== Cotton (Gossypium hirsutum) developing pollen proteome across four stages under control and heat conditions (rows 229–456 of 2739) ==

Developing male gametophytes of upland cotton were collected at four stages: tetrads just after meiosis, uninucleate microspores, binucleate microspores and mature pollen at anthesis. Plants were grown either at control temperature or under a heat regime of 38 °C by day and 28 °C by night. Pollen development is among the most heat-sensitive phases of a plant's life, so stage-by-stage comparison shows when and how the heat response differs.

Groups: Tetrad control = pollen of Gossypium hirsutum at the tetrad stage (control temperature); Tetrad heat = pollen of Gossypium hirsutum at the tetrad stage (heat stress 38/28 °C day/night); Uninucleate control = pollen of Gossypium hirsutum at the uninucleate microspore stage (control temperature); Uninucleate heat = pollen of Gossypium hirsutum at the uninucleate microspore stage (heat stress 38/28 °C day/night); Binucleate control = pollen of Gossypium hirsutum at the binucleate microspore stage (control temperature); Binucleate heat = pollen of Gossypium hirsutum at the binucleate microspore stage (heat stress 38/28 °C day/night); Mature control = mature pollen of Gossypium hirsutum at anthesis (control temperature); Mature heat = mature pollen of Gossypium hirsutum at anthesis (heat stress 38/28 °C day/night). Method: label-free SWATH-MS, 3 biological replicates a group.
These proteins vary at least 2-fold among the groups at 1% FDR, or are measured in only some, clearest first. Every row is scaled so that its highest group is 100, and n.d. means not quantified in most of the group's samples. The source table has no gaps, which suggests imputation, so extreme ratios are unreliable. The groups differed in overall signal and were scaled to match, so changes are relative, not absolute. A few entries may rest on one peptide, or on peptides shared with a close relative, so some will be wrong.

id	protein	Tetrad control	Tetrad heat	Uninucleate control	Uninucleate heat	Binucleate control	Binucleate heat	Mature control	Mature heat
LOC107899272	UDP-glucuronate decarboxylase	1	1	<1	1	11	9	91	100
LOC107929173	Acyl carrier protein	4	3	5	6	89	100	2	4
LOC107886994	Pectate lyase	1	<1	<1	2	4	4	100	70
A0A1U8KWC8		4	4	3	2	11	15	93	100
LOC107959712	UDP-glucose 4,6-dehydratase	95	100	81	45	3	5	8	2
LOC107923615	15.7 kDa heat shock protein, peroxisomal	3	10	44	100	8	58	2	11
LOC107926533	dihydrolipoyl dehydrogenase	36	28	100	52	35	23	4	4
LOC107953900	17.1 kDa class II heat shock protein	3	4	2	3	16	12	91	100
A0A1U8JMT8		<1	<1	2	<1	11	12	100	86
LOC107927817	Adenylyl cyclase-associated protein	1	1	2	2	14	16	100	97
LOC107938660	Malate dehydrogenase	4	2	1	<1	16	15	91	100
LOC107963065	Fasciclin-like arabinogalactan protein 14	2	1	2	2	21	21	100	87
LOC107901038	20 kDa chaperonin, chloroplastic	53	26	100	89	34	31	2	2
A0A1U8P6Z6		15	24	85	100	24	13	2	2
LOC107946716	Haloacid dehalogenase-like hydrolase domain-containing protein Sgpp isoform X1	9	6	<1	2	23	14	96	100
LOC107940022	Protein CDI	3	5	100	84	7	5	33	33
A0A1U8M970		1	1	2	2	18	27	100	94
LOC107905017	Delta-aminolevulinic acid dehydratase	8	6	100	66	24	17	5	3
LOC107888631	Aldose 1-epimerase	<1	2	2	2	3	3	100	99
LOC107960483	Uncharacterized PE-PGRS family protein PE_PGRS54-like	2	1	1	2	4	3	100	67
LOC107913790	Calcyclin-binding protein	84	76	73	100	23	41	5	7
LOC107895542	1,3-beta-glucan synthase	<1	5	1	<1	3	10	100	97
LOC107943730	Phosphoinositide phosphatase SAC7	1	<1	<1	2	17	21	100	69
LOC107950292	Glutelin type-D 1	4	2	5	7	53	26	100	97
LOC107894075	SNF1-related protein kinase regulatory subunit gamma-1-like	4	3	4	3	40	33	100	94
LOC107908166	Subtilisin-like protease SBT4.15 isoform X1	1	1	1	1	13	10	100	75
LOC107948260	Carboxypeptidase	1	<1	1	2	100	36	3	3
A0A1U8P2Q1		8	4	100	98	22	21	4	3
LOC107935429	beta-galactosidase	5	3	10	18	100	41	83	82
LOC107941913	Peroxisomal and mitochondrial division factor 2	3	<1	4	9	24	24	100	91
LOC107927777	Uncharacterized protein At2g34160	100	64	1	3	<1	<1	3	2
LOC107934305	LIM domain-containing protein PLIM2b	2	<1	1	<1	6	3	100	66
LOC107905500	Uncharacterized protein isoform X2	3	3	1	2	28	38	74	100
LOC107923180	Aspartic proteinase NANA, chloroplast	2	3	2	1	20	14	100	75
LOC107927987	Probable carboxylesterase 12	5	4	96	100	27	15	2	1
LOC107943926	O-fucosyltransferase family protein	1	<1	2	3	13	14	100	80
LOC107912059	Calnexin homolog isoform X1	4	9	3	5	14	12	97	100
LOC107946918	Calcium uniporter protein 6, mitochondrial	<1	2	<1	<1	20	23	100	68
LOC107912169	Glycerol-3-phosphate acyltransferase, chloroplastic	3	2	14	19	100	95	2	3
LOC107904388	Beta-glucosidase BoGH3B	6	3	100	80	13	10	19	17
LOC107947504	EG45-like domain containing protein 1	2	1	3	3	3	5	100	88
A0A1U8NDR5		2	2	4	3	16	16	100	62
LOC107903852	5-methyltetrahydropteroyltriglutamate--homocysteine S-methyltransferase	2	4	5	4	12	11	83	100
LOC107941539	Peroxidase	3	2	3	2	5	13	88	100
LOC107911343	beta-ketoacyl-[acyl-carrier-protein] synthase I	83	68	54	69	73	100	4	7
LOC107950547	Protein EXORDIUM-like 6	<1	2	1	2	7	5	79	100
LOC107936626	Beta-glucosidase 44	4	3	4	3	100	52	49	31
LOC107917168	Glycine-rich protein 23-like	1	1	4	<1	4	4	71	100
LOC107961874	Pectate lyase	<1	<1	2	2	3	2	100	75
LOC107963928	Glutelin type-A 1	6	4	6	7	60	41	88	100
LOC107906306	methionine S-methyltransferase	2	5	6	7	20	26	100	85
BCP1	Blue copper protein	20	9	31	4	100	33	1	2
LOC107909482	Aspartyl protease family protein 1	<1	<1	3	3	100	31	3	4
A0A1U8MVA2		1	2	5	5	100	42	5	5
Rac3	ROP4	4	3	2	2	15	14	100	68
LOC107961821	pyruvate dehydrogenase (acetyl-transferring)	24	16	100	59	16	16	3	4
LOC107932262	Germin-like protein	12	5	10	5	100	26	2	3
LOC107959302	Phenylacetaldehyde reductase	3	3	3	3	23	22	100	92
LOC107901753	Fasciclin-like arabinogalactan protein 21	78	100	<1	2	<1	1	<1	1
LOC107931602	Cytochrome b-c1 complex subunit 8	6	4	8	7	11	18	80	100
LOC107943169	Uncharacterized protein LOC107943169	4	2	4	3	9	10	98	100
A0A1U8L0A2		<1	2	<1	2	14	24	87	100
LOC107954515	Late embryogenesis abundant protein Lea14-A	2	3	49	100	33	39	57	65
LOC107927806	Endo-1,31,4-beta-D-glucanase	<1	<1	<1	3	7	6	100	80
LOC107956619	Rho GDP-dissociation inhibitor 1	3	2	6	5	33	12	100	92
LOC107945654	Phosphomannomutase	4	3	19	28	94	100	4	3
LOC107932439	pyruvate decarboxylase	2	2	2	2	8	8	94	100
LOC107958445	Plasma membrane ATPase	<1	1	<1	<1	12	14	100	95
LOC107904508	Uncharacterized protein	100	47	28	27	4	3	3	3
A0A1U8M8G5		2	<1	1	<1	18	16	97	100
LOC107947528	Cytochrome P450 703A2	3	8	57	100	10	8	2	1
LOC107913595	Probable pectinesterase/pectinesterase inhibitor 51	2	2	2	3	4	3	88	100
A0A1U8MFD7		2	3	77	100	37	55	5	3
A0A1U8JJN3		<1	1	2	2	35	22	72	100
LOC107898587	Peptidyl-prolyl cis-trans isomerase	88	40	100	97	82	83	5	3
LOC107962007	Aspartic proteinase	12	6	15	17	100	70	5	5
LOC107951402	Malic enzyme	2	3	10	7	15	14	100	80
LOC107920630	Carboxypeptidase	1	3	3	3	25	19	90	100
LTP	Non-specific lipid-transfer protein	39	13	83	92	100	33	1	7
LOC107909673	protein-serine/threonine phosphatase	6	1	2	1	26	22	100	94
LOC107948871	Protein SLOW GREEN 1, chloroplastic	8	8	5	8	20	23	100	97
LOC107895150	CBS domain-containing protein CBSX3, mitochondrial	100	70	64	48	45	50	4	3
LOC107931243	S-adenosylmethionine synthase	5	4	3	1	5	5	100	92
LOC107893443	Probable sugar phosphate/phosphate translocator At5g25400	2	3	1	<1	11	13	100	92
cox2	Cytochrome c oxidase subunit 2	2	5	5	5	19	15	99	100
LOC107901491	Protein STRICTOSIDINE SYNTHASE-LIKE 3	16	41	52	100	15	20	3	2
LOC107962221	Chalcone-flavonone isomerase family protein	23	30	30	34	100	77	4	3
LOC107897815	oxoglutarate dehydrogenase (succinyl-transferring)	6	3	5	2	16	14	100	98
LOC107903905	Transmembrane 9 superfamily member	2	5	2	2	7	7	100	76
LOC107900564	LOW QUALITY PROTEIN: very-long-chain aldehyde decarbonylase CER1	2	2	46	100	92	43	10	9
LOC107942418	Protein trichome birefringence-like 43 isoform X1	2	3	2	1	100	37	13	9
LOC107906479	Late embryogenesis abundant protein 1	<1	<1	1	<1	1	4	61	100
LOC107911974	Actin-depolymerizing factor 10-like	1	2	3	3	11	9	84	100
LOC107911406	Luminal-binding protein 5	4	7	5	7	17	19	87	100
LOC107945224	Coatomer subunit delta	4	5	3	5	23	20	100	75
LOC107920612	Calreticulin	4	11	4	3	21	14	100	95
LOC107927299	ATP citrate synthase	16	25	90	100	18	19	4	4
A0A1U8K544		<1	3	8	19	55	100	4	3
A0A1U8N2C7		3	2	2	2	15	15	100	72
LOC107952591	Transmembrane protein	3	3	4	3	27	22	100	58
LOC107890500	Serine hydroxymethyltransferase	6	4	13	9	17	17	100	97
LOC107942044	Probable 2-oxoglutarate-dependent dioxygenase AOP1 isoform X3	100	97	92	72	29	26	5	5
LOC107929341	Heat shock 22 kDa protein, mitochondrial	16	20	2	2	36	57	79	100
LOC107957407	Carboxypeptidase	6	7	5	5	100	73	3	3
LOC107946467	phosphoenolpyruvate carboxylase	5	8	6	5	34	31	100	94
LOC107923711	LIM domain-containing protein PLIM2b	2	<1	1	1	2	2	83	100
LOC107904643	Oleosin G	<1	<1	<1	2	11	16	92	100
LOC107891876	Uncharacterized protein LOC107891876	1	6	7	10	19	25	100	93
LOC107919774	Late embryogenesis abundant protein, group 3	2	2	3	2	4	9	93	100
A0A1U8PU47		3	3	3	4	12	15	100	90
LOC107937248	5'-nucleotidase SurE isoform X1	2	4	3	2	13	14	95	100
ADF7	Actin depolymerizing factor 7	<1	5	3	2	17	12	100	71
PRF6	Profilin	2	2	1	2	10	8	100	73
LOC107958248	Thiamine thiazole synthase, chloroplastic	3	2	5	2	100	84	21	24
LOC107911553	phosphoglucomutase (alpha-D-glucose-1,6-bisphosphate-dependent)	6	8	7	7	22	22	96	100
LOC107909900	Protein C2-DOMAIN ABA-RELATED 9 isoform X1	3	2	16	17	8	10	84	100
LOC107962106	Very-long-chain aldehyde decarbonylase CER1	1	<1	53	100	59	57	8	9
LOC107946977	Probable ATP synthase 24 kDa subunit, mitochondrial	14	8	5	3	25	20	88	100
LOC107930946	Protein C2-DOMAIN ABA-RELATED 4	5	<1	4	3	14	14	93	100
LOC107924257	Purple acid phosphatase	4	6	4	7	26	21	100	71
A0A1U8HL77		5	3	5	6	6	7	100	91
LOC107888983	Plastid-lipid-associated protein, chloroplastic	2	1	17	11	100	67	5	4
LOC107894171	Costars family protein	7	<1	7	6	26	31	100	98
LOC107923108	Probable methyltransferase PMT26	4	3	4	3	4	2	86	100
A0A1U8NTM9		100	46	35	33	14	18	2	3
LOC107896384	Aspartyl protease AED3	54	55	100	86	54	42	4	6
LOC107891824	Plastid-lipid-associated protein, chloroplastic	<1	1	6	3	100	44	<1	3
LOC107886276	1-aminocyclopropane-1-carboxylate oxidase homolog 4	6	4	21	49	90	100	6	8
LOC107894220	Binding partner of ACD11 1	6	3	5	4	12	11	84	100
LOC107923818	mitogen-activated protein kinase	2	2	4	5	16	15	93	100
LOC107916671	Germin-like protein	3	2	100	35	27	15	11	14
LOC107933299	UMP-CMP kinase	6	5	4	4	10	12	75	100
LOC107940634	Endoplasmin homolog	4	4	5	3	18	12	100	66
LOC107952845	UDP-arabinopyranose mutase	100	50	84	59	81	72	3	1
LOC107900852	Protein transport Sec1a isoform X1	2	4	4	2	18	17	100	94
LOC107949352	Pollen allergen Sal k 5.0101	2	2	1	1	9	5	100	91
LOC107888422	Transmembrane 9 superfamily member	2	5	2	2	6	6	84	100
LOC107918987	SNAP25 homologous protein SNAP30	3	3	4	4	5	5	97	100
LOC107889711	inorganic diphosphatase	61	31	23	14	100	57	4	3
LOC107953524	Zinc finger CCCH domain-containing protein 14	100	86	34	40	19	12	3	5
LOC107913584	Probable polygalacturonase	2	2	2	8	8	11	100	81
LOC107942645	Glycerol-3-phosphate acyltransferase, chloroplastic	7	4	22	30	81	100	2	4
LOC107947218	Starch synthase, chloroplastic/amyloplastic	2	3	2	4	100	77	75	87
LOC107922102	Short-chain dehydrogenase reductase ATA1	1	<1	100	68	3	<1	<1	<1
LOC107947482	Malate dehydrogenase	4	<1	2	3	22	16	99	100
A0A1U8JFJ2		100	79	60	41	9	7	4	7
LOC107917862	Multiple organellar RNA editing factor 8, chloroplastic/mitochondrial	100	67	33	14	9	4	3	1
LOC107938355	Mitochondrial dicarboxylate/tricarboxylate transporter DTC	8	3	4	4	25	27	100	94
LOC107955098	Pectinesterase	2	3	2	2	9	8	100	72
LOC107951686	3-hydroxyacyl-[acyl-carrier-protein] dehydratase	100	77	85	77	41	45	4	6
LOC107930954	Probable calcium-binding protein CML27	7	4	1	3	16	13	97	100
LOC107923656	Late embryogenesis abundant protein 3	4	5	<1	4	8	6	86	100
LOC107926851	DnaJ protein ERDJ3B	8	6	5	4	16	19	93	100
LOC107891237	Fatty acyl-CoA reductase	2	2	74	100	1	2	3	3
LOC107913356	Cytochrome c oxidase subunit 6a, mitochondrial	<1	<1	<1	1	3	9	100	75
LOC107885955	Calcium-transporting ATPase 1, endoplasmic reticulum-type	6	5	9	10	25	23	100	100
A0A1U8NKX4		4	2	79	100	48	10	11	16
LOC107909182	Small nuclear ribonucleoprotein E	100	81	37	26	20	13	3	4
LOC107901344	Triphosphate tunnel metalloenzyme 3	7	4	7	5	6	5	100	92
LOC107941621	Pollen allergen Che a 1-like	1	1	<1	3	20	8	100	79
LOC107915031	Fasciclin-like arabinogalactan protein 14	2	2	3	2	100	39	38	11
LOC107917815	NAD(P)H dehydrogenase (quinone)	11	6	26	4	100	58	64	76
LOC107961423	40S ribosomal protein S8	3	2	3	2	33	41	100	86
LOC107939266	Peroxidase	1	1	2	<1	4	3	100	81
LOC107912923	Glutelin type-B 5	3	3	4	5	58	44	97	100
PK1	non-specific serine/threonine protein kinase	4	5	7	7	25	25	100	75
LOC107920365	5'-deoxynucleotidase	14	10	6	6	8	11	100	88
LOC107887969	Protein AGENET DOMAIN (AGD)-CONTAINING P1	100	56	56	43	5	4	9	7
LOC107922820	Protein GET1 isoform X3	1	3	1	3	12	16	100	99
TUA12	Tubulin alpha chain	6	15	7	4	11	15	75	100
LOC107942729	Pyruvate kinase	4	5	4	5	14	16	100	82
LOC107899156	GDP-mannose 3,5-epimerase 1	100	55	72	45	39	31	5	3
LOC107924346	Cytochrome b561 and DOMON domain-containing protein	2	1	4	4	100	55	5	2
LOC107917961	NPC intracellular cholesterol transporter 1	2	2	5	5	100	33	5	4
LOC107954766	Aspartic proteinase NANA, chloroplast	2	1	2	2	3	4	99	100
LOC107942796	Biotin carboxylase	14	10	100	94	20	20	4	4
LOC107958226	Tubulin beta chain	6	16	6	4	42	59	70	100
LOC107951102	DNA repair RAD52-like protein 1, mitochondrial	100	66	46	43	16	17	4	7
LOC107923333	Cytochrome P450 704C1	2	2	2	4	100	69	7	2
LOC107894723	Germin-like protein	2	2	2	1	8	16	100	100
LOC107940452	Flavonol synthase/flavanone 3-hydroxylase	2	4	60	100	4	7	3	2
LOC107934494	HMG-Y-related protein A	100	64	2	4	<1	<1	<1	2
LOC107908197	GDSL esterase/lipase At5g22810	100	86	22	29	5	3	5	7
LOC107953125	5-methyltetrahydropteroyltriglutamate--homocysteine S-methyltransferase	5	9	10	15	38	46	90	100
LOC107952077	Long-chain-fatty-acid--CoA ligase	9	21	28	30	86	100	6	4
LOC107951997	Nuclear pore complex protein NUP50A-like	100	43	40	33	19	16	5	3
LOC107896231	Chaperonin 60 subunit beta 2, chloroplastic isoform X1	10	29	100	88	65	91	4	5
LOC107954789	14-3-3 protein 4	71	63	100	86	81	90	6	7
LOC107927003	UDP-glucose 4-epimerase	11	7	18	16	100	88	7	7
LOC107940684	Serpin-ZX	100	49	61	45	64	42	1	3
LOC107930352	Berberine bridge enzyme-like 10	3	3	4	5	37	34	100	71
LOC107892814	Uncharacterized protein At5g39570	2	<1	2	<1	8	6	100	91
LOC107936549	Phosphatidylinositol/phosphatidylcholine transfer protein SFH12 isoform X2	1	2	1	5	6	6	100	83
LOC107927450	Heat shock 70 kDa protein 6, chloroplastic	100	65	81	62	33	52	7	8
LOC107946410	Cytochrome P450 704B1	2	10	63	100	4	3	2	2
LOC107897499	Aspartic proteinase nepenthesin-1	2	<1	5	7	100	36	6	3
A0A1U8NRE0		6	12	7	4	13	15	75	100
LOC107947250	glutamate synthase (NADH)	5	7	43	25	35	35	96	100
LOC107929572	6-phosphogluconolactonase	38	32	50	70	80	100	7	5
LOC107938788	Histone H2A	100	85	24	22	20	15	3	4
LOC107903784	ATP-dependent Clp protease adapter protein CLPS1, chloroplastic	100	53	21	24	1	2	3	7
LOC107921938	Late embryogenesis abundant protein D-113-like	2	5	2	2	33	38	100	79
LOC107891610	PHD finger-like domain-containing protein 5A	100	72	45	47	28	21	2	4
LOC107916374	Beta-fructofuranosidase, insoluble isoenzyme CWINV1	6	4	100	68	93	56	38	33
LOC107917632	Polcalcin Ole e 3-like	4	2	9	4	19	20	75	100
LOC107962242	14-3-3-like protein	6	4	5	5	21	19	100	98
LOC107951081	Proteasome subunit alpha type	53	32	100	54	50	40	7	8
A0A1U8J207		2	1	4	5	8	10	100	97
LOC107936898	Elongation factor Tu	100	87	39	37	29	32	8	9
LOC107958560	RuBisCO large subunit-binding protein subunit alpha	32	31	100	69	83	62	10	5
LOC107944433	Protein SGT1 homolog	100	89	41	60	19	20	3	6
LIM3	LIM domain-containing protein WLIM2b-like	<1	2	2	2	12	5	100	79
LOC107941000	Tetraketide alpha-pyrone reductase 1	38	61	88	100	7	8	5	5
A0A1U8PWL4		11	5	22	18	42	89	63	100
LOC107952158	Uridine 5'-monophosphate synthase	6	7	100	92	36	35	20	17
A0A1U8JPE6		2	2	2	3	15	20	100	99
LOC107900854	Uncharacterized protein isoform X1	16	16	36	47	97	100	4	6
LOC107889483	Fatty acyl-CoA reductase	2	4	66	100	2	3	6	5
LOC107933510	LOW QUALITY PROTEIN: polyadenylate-binding protein-interacting protein 12	100	92	42	47	68	59	3	4
LOC107916806	Translation initiation factor eIF2B subunit delta	3	2	1	1	1	1	100	95
LOC107921049	Beta-expansin	3	3	12	12	100	23	11	6
LOC107946628	Calnexin homolog	8	3	2	3	8	7	100	88
LOC107949021	Protein ROH1	9	1	18	<1	14	9	100	76
A0A1U8MWH9		1	1	12	6	4	3	100	94
LOC107918132	Endoplasmin homolog	3	3	3	2	10	8	100	37
LOC107952741	S-(hydroxymethyl)glutathione dehydrogenase	6	7	4	6	85	100	3	6
LOC107941247	Protein SLOW GREEN 1, chloroplastic	100	59	39	69	22	27	3	2
LOC107891063	Uncharacterized protein At5g02240	73	41	65	54	100	81	7	5